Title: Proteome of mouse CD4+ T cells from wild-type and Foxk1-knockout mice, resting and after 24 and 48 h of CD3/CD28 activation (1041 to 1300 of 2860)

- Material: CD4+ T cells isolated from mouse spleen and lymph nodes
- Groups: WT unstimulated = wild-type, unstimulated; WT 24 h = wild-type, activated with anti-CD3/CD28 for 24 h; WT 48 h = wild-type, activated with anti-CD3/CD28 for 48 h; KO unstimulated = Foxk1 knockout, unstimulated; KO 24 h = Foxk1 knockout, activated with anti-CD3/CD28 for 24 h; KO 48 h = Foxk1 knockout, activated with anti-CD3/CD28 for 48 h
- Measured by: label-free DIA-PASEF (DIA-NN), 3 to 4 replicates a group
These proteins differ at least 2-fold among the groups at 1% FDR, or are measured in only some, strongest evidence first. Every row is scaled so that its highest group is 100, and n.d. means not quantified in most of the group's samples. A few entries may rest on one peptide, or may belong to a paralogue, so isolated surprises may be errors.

gene,accession,protein,WT unstimulated,WT 24 h,WT 48 h,KO unstimulated,KO 24 h,KO 48 h
Zmynd11,Q8R5C8,Zinc finger MYND domain-containing protein 11,100,46,37,90,44,46
Gsr,P47791,"Glutathione reductase, mitochondrial",100,63,38,93,58,42
Cttn,Q60598,Src substrate cortactin,65,26,26,100,31,30
Eif5b,Q05D44,Eukaryotic translation initiation factor 5B,49,90,100,45,89,91
Rrp12,Q6P5B0,RRP12-like protein,47,81,100,43,59,87
Tyw3,Q8BSA9,tRNA wybutosine-synthesizing protein 3 homolog,45,80,100,33,68,90
Wdr37,Q8CBE3,WD repeat-containing protein 37,100,69,42,81,65,47
Lsm12,Q9D0R8,Protein LSM12,33,78,95,35,83,100
Tarbp2,P97473,RISC-loading complex subunit TARBP2,36,79,100,38,78,86
Ltf,P08071,Lactotransferrin,51,n.d.,n.d.,100,21,n.d.
Tspo,P50637,Translocator protein,100,71,29,93,97,36
Ppp1r9b,Q6R891,Neurabin-2,100,67,48,95,67,42
Mrps18b,Q99N84,Small ribosomal subunit protein mS40,46,75,97,38,60,100
H2-Q7,P14429,"H-2 class I histocompatibility antigen, Q7 alpha chain",100,63,38,92,65,33
Saraf,Q8R3Q0,Store-operated calcium entry-associated regulatory factor,100,44,33,73,64,37
Msn,P26041,Moesin,100,73,40,90,73,46
Sh3bgrl3,Q91VW3,SH3 domain-binding glutamic acid-rich-like protein 3,85,63,24,100,63,34
Pygm,Q9WUB3,"Glycogen phosphorylase, muscle form",44,36,18,100,46,21
Grwd1,Q810D6,Glutamate-rich WD repeat-containing protein 1,46,96,88,36,94,100
Fxyd1,Q9Z239,Phospholemman,47,9,n.d.,100,40,18
Tecpr1,Q80VP0,Tectonin beta-propeller repeat-containing protein 1,100,50,31,76,44,31
Lima1,Q9ERG0,LIM domain and actin-binding protein 1,67,20,32,100,30,n.d.
Gfpt1,P47856,Glutamine--fructose-6-phosphate aminotransferase [isomerizing] 1,48,72,100,44,65,92
Dcaf13,Q6PAC3,DDB1- and CUL4-associated factor 13,43,84,100,41,70,91
Wdr1,O88342,WD repeat-containing protein 1,100,64,43,89,68,46
Acta1,P68134,"Actin, alpha skeletal muscle",80,50,34,100,67,39
Hsp90aa1,P07901,Heat shock protein HSP 90-alpha,47,80,100,46,75,89
Clu,Q06890,Clusterin,82,22,n.d.,100,56,14
Hnrnpab,Q99020,Heterogeneous nuclear ribonucleoprotein A/B,42,67,100,38,66,89
Twf2,Q9Z0P5,Twinfilin-2,100,52,37,86,57,43
Wdr36,Q3TA68,WD repeat domain 36,45,90,99,49,82,100
Ermp1,Q3UVK0,Endoplasmic reticulum metallopeptidase 1,81,49,42,100,55,42
Memo1,Q91VH6,Protein MEMO1,44,96,100,41,87,99
Afg2a,Q3UMC0,ATPase family gene 2 protein homolog A,48,100,96,48,93,91
Tmem181a,A0A338P7C9,Transmembrane protein 181A,15,65,100,n.d.,43,85
Pfdn5,Q9WU28,Prefoldin subunit 5,36,82,100,38,62,92
Kti12,Q9D1R2,Protein KTI12 homolog,41,72,97,37,70,100
Xpc,P51612,DNA repair protein complementing XP-C cells homolog,100,56,39,96,60,41
Sp110,Q8BVK9,Sp110 nuclear body protein,100,59,39,89,50,42
Tdp2,Q9JJX7,Tyrosyl-DNA phosphodiesterase 2,41,76,86,30,77,100
Csf1r,P09581,Macrophage colony-stimulating factor 1 receptor,51,20,13,100,23,n.d.
Rab8b,P61028,Ras-related protein Rab-8B,39,100,69,35,92,74
Mcl1,P97287,Induced myeloid leukemia cell differentiation protein Mcl-1 homolog,48,100,74,43,95,87
Rad18,Q9QXK2,E3 ubiquitin-protein ligase RAD18,43,62,79,41,78,100
Zfp280b,Q505F4,Zinc finger protein 280B,24,38,100,n.d.,40,88
Shcbp1,Q9Z179,SHC SH2 domain-binding protein 1,50,43,96,17,34,100
Selenoh,Q3UQA7,Selenoprotein H,100,51,33,92,65,49
Hnrnpa1,P49312,Heterogeneous nuclear ribonucleoprotein A1,41,83,91,35,95,100
Erlin2,Q8BFZ9,Erlin-2,80,44,32,100,50,34
Eif3c,Q8R1B4,Eukaryotic translation initiation factor 3 subunit C,52,92,100,46,79,96
Irak4,Q8R4K2,Interleukin-1 receptor-associated kinase 4,100,58,43,84,61,37
Smim26,Q3V460,"Gene model 561, (NCBI)",41,73,100,33,63,89
Znhit2,Q9QY66,Zinc finger HIT domain-containing protein 2,38,83,100,33,73,91
Snd1,Q78PY7,Staphylococcal nuclease domain-containing protein 1,48,100,94,47,92,89
Gfm1,Q8K0D5,"Elongation factor G, mitochondrial",43,93,100,46,69,98
Pelo,Q80X73,Protein pelota homolog,46,76,100,41,72,88
Pfdn1,Q9CWM4,Prefoldin subunit 1,38,81,100,48,63,98
Cmbl,Q8R1G2,Carboxymethylenebutenolidase homolog,43,17,n.d.,100,n.d.,n.d.
Nab2,Q61127,NGFI-A-binding protein 2,44,71,93,39,75,100
Aatf,Q9JKX4,Protein AATF,46,75,100,43,71,95
Glb1,P23780,Beta-galactosidase,75,58,32,100,63,36
Oat,P29758,"Ornithine aminotransferase, mitochondrial",41,70,100,56,63,97
Dnajc2,P54103,DnaJ homolog subfamily C member 2,42,71,100,38,61,75
Asf1a,Q9CQE6,Histone chaperone ASF1A,33,57,100,36,66,85
Tomm40l,Q9CZR3,Mitochondrial import receptor subunit TOM40B,92,58,25,100,78,30
Abcd1,P48410,ATP-binding cassette sub-family D member 1,83,57,38,100,67,48
H2az1/H2az2,P0C0S6,Histone H2A.Z,100,38,25,93,45,28
Wdr75,Q3U821,WD repeat-containing protein 75,43,85,100,43,73,99
Ptpn22,P29352,Tyrosine-protein phosphatase non-receptor type 22,100,82,42,91,95,44
Skap1,Q3UUV5,Src kinase-associated phosphoprotein 1,100,53,39,90,58,46
Ptgr3,Q8BGC4,Prostaglandin reductase-3,99,55,40,100,68,52
Pld3,O35405,5'-3' exonuclease PLD3,78,60,34,100,72,46
Sdr39u1,Q5M8N4,Epimerase family protein SDR39U1,87,66,36,100,72,45
Lemd2,Q6DVA0,LEM domain-containing protein 2,97,53,34,100,60,37
H2-M3,Q31093,"Histocompatibility 2, M region locus 3",78,33,23,100,32,22
Acsl3,Q9CZW4,Fatty acid CoA ligase Acsl3,39,47,100,43,45,77
Ubxn6,Q99PL6,UBX domain-containing protein 6,86,65,43,91,100,57
Trub2,Q91WG3,"Pseudouridylate synthase TRUB2, mitochondrial",35,74,97,32,72,100
Jade3,Q6IE82,Protein Jade-3,21,58,100,n.d.,39,94
Mrpl39,Q9JKF7,Large ribosomal subunit protein mL39,46,70,98,51,70,100
S100a11,P50543,Protein S100-A11,48,54,23,100,64,41
Ikzf2,P81183,Zinc finger protein Helios,100,50,32,86,58,34
Rps27,Q6ZWU9,Small ribosomal subunit protein eS27,48,98,100,38,79,100
Mrpl51,Q9CPY1,Large ribosomal subunit protein mL51,20,61,100,38,60,100
Nipsnap3b,Q9CQE1,Protein NipSnap homolog 3B,100,48,29,89,64,33
Irf6,P97431,Interferon regulatory factor 6,65,29,17,100,60,23
Hdac7,Q8C2B3,Histone deacetylase 7,44,92,75,47,100,88
Clpb,Q60649,Mitochondrial disaggregase,42,77,100,41,71,83
Lrmp,G5E880,Lymphoid-restricted membrane protein,43,66,86,48,75,100
Iba57,Q8CAK1,"Iron-sulfur cluster assembly factor IBA57, mitochondrial",100,60,42,98,65,41
Entpd1,P55772,Ectonucleoside triphosphate diphosphohydrolase 1,65,29,n.d.,100,48,n.d.
Rps6ka3,P18654,Ribosomal protein S6 kinase alpha-3,100,58,45,83,57,44
Rel,P15307,Proto-oncogene c-Rel,40,92,89,37,91,100
Clic4,Q9QYB1,Chloride intracellular channel protein 4,36,53,93,40,53,100
Aimp1,P31230,Aminoacyl tRNA synthase complex-interacting multifunctional protein 1,47,86,100,45,81,100
Park7,Q99LX0,Parkinson disease protein 7 homolog,100,39,31,95,37,28
Mrps31,Q61733,Small ribosomal subunit protein mS31,44,67,92,51,67,100
Cdca7,Q9D0M2,Cell division cycle-associated protein 7,37,100,94,32,79,99
Sh3bp2,Q06649,SH3 domain-binding protein 2,46,87,74,42,100,87
Nceh1,Q8BLF1,Neutral cholesterol ester hydrolase 1,74,60,39,100,71,43
Mrpl40,Q9Z2Q5,Large ribosomal subunit protein mL40,38,84,100,50,75,89
Ube2o,Q6ZPJ3,(E3-independent) E2 ubiquitin-conjugating enzyme UBE2O,43,100,100,44,89,95
Rfc5,Q9D0F6,Replication factor C subunit 5,46,68,91,38,50,100
Hadha,Q8BMS1,"Trifunctional enzyme subunit alpha, mitochondrial",90,64,42,100,68,49
Dnm1,P39053,Dynamin-1,100,71,31,87,77,29
Nmt2,O70311,Glycylpeptide N-tetradecanoyltransferase 2,38,82,100,42,77,91
Itpkb,B2RXC2,Kinase,100,55,42,92,64,44
Ccna2,P51943,Cyclin-A2,n.d.,72,100,n.d.,33,97
Nol10,Q5RJG1,Nucleolar protein 10,50,82,100,44,75,100
Slc4a1,P04919,Band 3 anion transport protein,38,13,n.d.,100,33,13
Rprd1b,Q9CSU0,Regulation of nuclear pre-mRNA domain-containing protein 1B,100,68,41,96,66,48
Sgcd,P82347,Delta-sarcoglycan,50,30,n.d.,100,38,12
Mettl6,Q8BVH9,tRNA N(3)-cytidine methyltransferase METTL6,38,60,100,n.d.,49,67
Dock2,Q8C3J5,Dedicator of cytokinesis protein 2,100,66,47,97,65,49
Cuta,Q9CQ89,Protein CutA,33,59,27,100,59,27
Ccny,Q8BGU5,Cyclin-Y,96,64,32,100,70,35
Twsg1,Q9EP52,Twisted gastrulation protein homolog 1,21,90,87,n.d.,92,100
Inpp1,P49442,Inositol polyphosphate 1-phosphatase,100,49,32,88,58,35
Fn1,P11276,Fibronectin,77,74,29,100,96,37
Stoml2,Q99JB2,"Stomatin-like protein 2, mitochondrial",46,68,95,49,72,100
Rassf5,Q5EBH1,Ras association domain-containing protein 5,100,61,49,93,63,44
Irgm2,A0A140LIF8,Immunity-related GTPase family M protein 2,42,87,73,44,100,94
Q8WUR0,Q8WUR0,Protein C19orf12 homolog,58,56,23,100,63,45
Tomm22,Q9CPQ3,Mitochondrial import receptor subunit TOM22 homolog,19,51,72,31,39,100
Lztr1,Q9CQ33,Leucine-zipper-like transcriptional regulator 1,32,70,83,33,64,100
Mrpl53,Q9D1H8,Large ribosomal subunit protein mL53,34,64,100,43,64,98
Btk,P35991,Tyrosine-protein kinase BTK,72,37,19,100,43,18
Grpel1,Q99LP6,"GrpE protein homolog 1, mitochondrial",49,89,98,46,82,100
Ubap2l,Q80X50,Ubiquitin-associated protein 2-like,37,77,100,39,66,82
Mrpl54,Q9CPW3,Large ribosomal subunit protein mL54,38,66,100,35,66,96
Eif3j1/Eif3j2,Q3UGC7,Eukaryotic translation initiation factor 3 subunit J-A,49,72,100,35,62,84
Diablo,Q9JIQ3,Diablo IAP-binding mitochondrial protein,65,62,28,100,55,32
Prkcq,Q02111,Protein kinase C theta type,100,61,43,91,64,49
Heatr1,G3X9B1,HEAT repeat-containing protein 1,49,91,100,45,77,99
Mrpl14,Q9D1I6,Large ribosomal subunit protein uL14m,33,66,86,35,65,100
Wdr44,Q6NVE8,WD repeat-containing protein 44,100,55,37,91,61,38
Tpi1,P17751,Triosephosphate isomerase,57,61,100,51,44,81
Aebp2,Q9Z248,Zinc finger protein AEBP2,23,58,100,n.d.,49,94
Nr4a3,Q9QZB6,Nuclear receptor subfamily 4 group A member 3,27,100,81,n.d.,88,88
Fam234a,Q8C0Z1,Protein FAM234A,100,61,38,100,70,38
Ighv1-42,A0A075B5V6,Immunoglobulin heavy variable V1-42,79,19,10,100,17,6
Nt5c,Q9JM14,"5'(3')-deoxyribonucleotidase, cytosolic type",100,57,43,100,68,44
Psmg2,Q9EST4,Proteasome assembly chaperone 2,49,84,100,43,85,98
Sh2d2a,Q9QXK9,SH2 domain-containing protein 2A,49,92,69,38,100,78
Lonp2,Q9DBN5,"Lon protease homolog 2, peroxisomal",32,100,67,40,96,63
Sidt1,Q6AXF6,SID1 transmembrane family member 1,100,47,29,87,59,33
Tgfbr3,O88393,Transforming growth factor beta receptor type 3,34,99,73,37,85,100
Nop14,Q8R3N1,Nucleolar protein 14,49,80,100,47,70,97
Pik3cd,O35904,"Phosphatidylinositol 4,5-bisphosphate 3-kinase catalytic subunit delta isoform",100,67,40,88,66,44
Stk17b,Q8BG48,Serine/threonine-protein kinase 17B,100,58,38,85,62,45
Ube2d3,P61079,Ubiquitin-conjugating enzyme E2 D3,42,76,100,34,52,87
Dok2,O70469,Docking protein 2,100,57,37,89,64,50
Chd3,B1AR17,DNA helicase,100,58,46,85,60,48
Zc3h8,Q9JJ48,Zinc finger CCCH domain-containing protein 8,33,60,100,28,42,76
AW209491,A0A1Y7VLG8,Expressed sequence AW209491,n.d.,52,100,22,35,84
Gtf2a2,Q80ZM7,Transcription initiation factor IIA subunit 2,100,73,22,91,74,44
Psmb7,P70195,Proteasome subunit beta type-7,48,89,91,39,69,100
Dip2b,Q3UH60,Disco-interacting protein 2 homolog B,39,79,91,39,87,100
Paat,Q9D2Q3,ATPase PAAT,34,72,100,19,65,94
Ikzf3,O08900,Zinc finger protein Aiolos,96,73,39,100,97,92
Cep135,Q6P5D4,Centrosomal protein of 135 kDa,100,55,39,96,65,40
St6gal1,Q64685,"Beta-galactoside alpha-2,6-sialyltransferase 1",100,28,51,91,47,17
Uckl1,Q91YL3,Uridine-cytidine kinase-like 1,100,70,41,96,71,47
Melk,Q61846,Maternal embryonic leucine zipper kinase,n.d.,51,100,n.d.,40,89
Ciao2b,Q9D187,Cytosolic iron-sulfur assembly component 2B,23,75,100,37,76,98
Itprip,Q3TNL8,"Inositol 1,4,5-trisphosphate receptor-interacting protein",100,59,36,84,63,48
Tsen15,E0CY96,tRNA-splicing endonuclease subunit Sen15,23,57,53,24,63,100
Dlgap4,B1AZP2,Disks large-associated protein 4,80,56,34,100,62,40
Cd40lg,P27548,CD40 ligand,28,100,75,n.d.,71,61
Anapc16,Q9CPV2,Anaphase-promoting complex subunit 16,24,44,87,25,46,100
Mcmbp,Q8R3C0,Mini-chromosome maintenance complex-binding protein,53,94,100,48,83,98
Topbp1,Q6ZQF0,DNA topoisomerase 2-binding protein 1,31,72,100,31,62,94
Hemk1,Q921L7,MTRF1L release factor glutamine methyltransferase,n.d.,64,100,16,51,86
Nme2,Q01768,Nucleoside diphosphate kinase B,47,100,90,39,94,80
Ptges,Q9JM51,Prostaglandin E synthase,73,n.d.,n.d.,100,20,n.d.
Mthfd1,Q922D8,"C-1-tetrahydrofolate synthase, cytoplasmic",52,100,94,42,87,97
Asl,Q91YI0,Argininosuccinate lyase,98,70,47,100,71,46
Cd274,Q9EP73,Programmed cell death 1 ligand 1,25,100,55,27,89,52
Cnst,Q8CBC4,Consortin,100,37,16,84,29,19
Znf32,Q80V23,Zinc finger protein 32,100,47,38,88,50,39
Itga6,Q61739,Integrin alpha-6,81,57,36,100,57,43
Ptprs,B0V2N1,Receptor-type tyrosine-protein phosphatase S,24,100,82,29,98,73
Apobr,Q8VBT6,Apolipoprotein B receptor,90,40,39,100,57,47
Hacd3,Q8K2C9,Very-long-chain (3R)-3-hydroxyacyl-CoA dehydratase 3,81,64,38,100,67,37
Cct5,P80316,T-complex protein 1 subunit epsilon,47,83,100,43,72,94
Ass1,P16460,Argininosuccinate synthase,100,63,41,92,66,45
Lmf1,Q3U3R4,Lipase maturation factor 1,95,56,33,100,66,40
Pccb,Q99MN9,"Propionyl-CoA carboxylase beta chain, mitochondrial",96,61,45,100,72,46
Ankrd17,Q99NH0,Ankyrin repeat domain-containing protein 17,45,87,100,45,81,94
Ndrg1,Q62433,Protein NDRG1,56,40,39,100,91,55
Bcl11a,Q9QYE3,BCL11 transcription factor A,51,16,n.d.,100,38,n.d.
Cd82,P40237,CD82 antigen,36,62,100,37,51,84
Alpl,P09242,"Alkaline phosphatase, tissue-nonspecific isozyme",34,100,78,42,96,96
Ubl4a,P21126,Ubiquitin-like protein 4A,44,93,100,48,78,99
Rock1,P70335,Rho-associated protein kinase 1,100,64,50,84,65,46
Ddx24,Q9ESV0,ATP-dependent RNA helicase DDX24,52,88,100,48,84,98
Grap2,O89100,GRB2-related adaptor protein 2,100,63,42,85,70,45
Lipa,Q9Z0M5,Lysosomal acid lipase/cholesteryl ester hydrolase,90,60,30,100,53,29
Cyp2d22,Q9JKY7,Cytochrome P450 CYP2D22,95,30,n.d.,100,39,n.d.
Mfap2,P55002,Microfibrillar-associated protein 2,93,28,16,100,30,13
Git2,Q9JLQ2,ARF GTPase-activating protein GIT2,100,62,44,78,56,44
Chlsn,Q9CXL3,Cholesin,34,69,100,32,65,78
Fau,P62862,Ubiquitin-like FUBI-ribosomal protein eS30 fusion protein,35,66,94,42,60,100
Siglec1,Q62230,Sialoadhesin,68,22,n.d.,100,31,n.d.
Tars1,Q9D0R2,"Threonine--tRNA ligase 1, cytoplasmic",52,80,100,44,71,85
Ero1a,Q8R180,ERO1-like protein alpha,44,67,100,47,55,77
Gcn1,E9PVA8,Stalled ribosome sensor GCN1,51,94,96,49,81,100
Gemin8,Q8BHE1,Gem-associated protein 8,31,63,100,22,57,75
Bckdha,P50136,"2-oxoisovalerate dehydrogenase subunit alpha, mitochondrial",69,55,37,89,100,69
Heca,Q3V1N5,"Hdc homolog, cell cycle regulator",100,48,39,94,68,51
Ech1,O35459,"Delta(3,5)-Delta(2,4)-dienoyl-CoA isomerase, mitochondrial",100,49,34,99,50,37
Poglut2,Q9JHP7,Protein O-glucosyltransferase 2,35,66,100,38,60,92
Tbrg4,Q91YM4,FAST kinase domain-containing protein 4,44,72,100,56,68,95
Igtp,Q9DCE9,Immunity-related GTPase family M protein 3,38,100,89,40,89,94
Hnrnpdl,Q9Z130,Heterogeneous nuclear ribonucleoprotein D-like,50,100,98,45,92,96
Tmpo,Q61029,"Lamina-associated polypeptide 2, isoforms beta/delta/epsilon/gamma",89,45,41,100,47,41
Naa20,P61600,N-alpha-acetyltransferase 20,35,79,94,47,69,100
Tonsl,Q6NZL6,Tonsoku-like protein,25,80,95,n.d.,68,100
Rdh12,Q8BYK4,Retinol dehydrogenase 12,78,46,33,100,49,38
Sdf4,Q61112,45 kDa calcium-binding protein,33,51,100,47,60,61
Psmd2,Q8VDM4,26S proteasome non-ATPase regulatory subunit 2,58,94,100,50,83,97
Fbxl8,Q8CIG9,F-box/LRR-repeat protein 8,92,64,37,100,70,37
Uxs1,Q91XL3,UDP-glucuronic acid decarboxylase 1,38,68,100,31,64,86
Gml,E9PX31,Glycosylphosphatidylinositol-anchored molecule-like,100,51,44,93,64,41
Crlf3,Q9Z2L7,Cytokine receptor-like factor 3,100,53,38,78,51,39
Pih1d1,Q9CQJ2,PIH1 domain-containing protein 1,41,67,94,42,76,100
Zeb2,Q9R0G7,Zinc finger E-box-binding homeobox 2,56,27,31,100,34,23
Rif1,Q6PR54,Telomere-associated protein RIF1,51,77,100,50,66,99
Psmc6,P62334,26S proteasome regulatory subunit 10B,48,79,100,46,72,95
Tln1,P26039,Talin-1,93,61,48,100,60,51
Fmr1,P35922,Fragile X messenger ribonucleoprotein 1,51,72,100,45,69,98
Mrps35,Q8BJZ4,Small ribosomal subunit protein mS35,48,73,93,45,74,100
Map1lc3b,Q9CQV6,Microtubule-associated protein 1 light chain 3 beta,23,100,67,45,95,72
Antxr2,Q6DFX2,Anthrax toxin receptor 2,100,38,23,93,35,n.d.
Cct3,P80318,T-complex protein 1 subunit gamma,53,85,94,43,72,100
Anapc7,Q9WVM3,Anaphase-promoting complex subunit 7,44,71,100,41,73,98
Ighv10-1,A0A0B4J1J6,Immunoglobulin heavy variable 10-1,83,27,n.d.,100,27,16
Txndc9,Q9CQ79,Thioredoxin domain-containing protein 9,36,100,86,40,82,88
Abcg3,Q99P81,ATP-binding cassette sub-family G member 3,82,45,20,100,50,26
Hp,Q61646,Haptoglobin,58,29,21,100,n.d.,n.d.
H2-Q10,P01898,"H-2 class I histocompatibility antigen, Q10 alpha chain",76,45,16,100,57,18
Ttc3,O88196,E3 ubiquitin-protein ligase TTC3,28,96,100,67,90,93
Mpz,A0A5F8MPM4,Myelin peripheral protein,70,33,11,100,49,14
Fgr,P14234,Tyrosine-protein kinase Fgr,51,22,33,100,35,29
Ecm1,Q61508,Extracellular matrix protein 1,80,82,37,98,100,43
Tmbim6,Q9D2C7,Bax inhibitor 1,74,83,34,87,100,65
Crocc,Q8CJ40,Rootletin,88,56,42,100,61,39
Pik3c2g,O70167,Phosphatidylinositol 3-kinase C2 domain-containing subunit gamma,99,28,21,100,47,20
Rps11,P62281,Small ribosomal subunit protein uS17,57,97,100,47,82,93
Fxr1,Q61584,RNA-binding protein FXR1,49,91,94,52,86,100
Edrf1,Q6GQV7,Erythroid differentiation-related factor 1,27,71,100,n.d.,77,83
Utp15,Q8C7V3,U3 small nucleolar RNA-associated protein 15 homolog,49,83,100,44,68,90
Tigd2,Q0VBL1,Tigger transposable element-derived protein 2,69,23,48,100,40,53
Nmt1,O70310,Glycylpeptide N-tetradecanoyltransferase 1,55,83,100,45,81,95
Slc25a20,Q9Z2Z6,Mitochondrial carnitine/acylcarnitine carrier protein,98,71,37,100,76,43
Ccnb2,P30276,G2/mitotic-specific cyclin-B2,n.d.,30,92,n.d.,n.d.,100
Slc37a4,A0A1L1SUI3,"Solute carrier family 37 (glucose-6-phosphate transporter), member 4",74,34,n.d.,100,58,27
Tet1,Q3URK3,Methylcytosine dioxygenase TET1,100,41,17,81,29,20
Elk4,P41158,ETS domain-containing protein Elk-4,100,53,27,93,82,33
Arhgef6,Q8K4I3,Rho guanine nucleotide exchange factor 6,100,58,44,85,60,46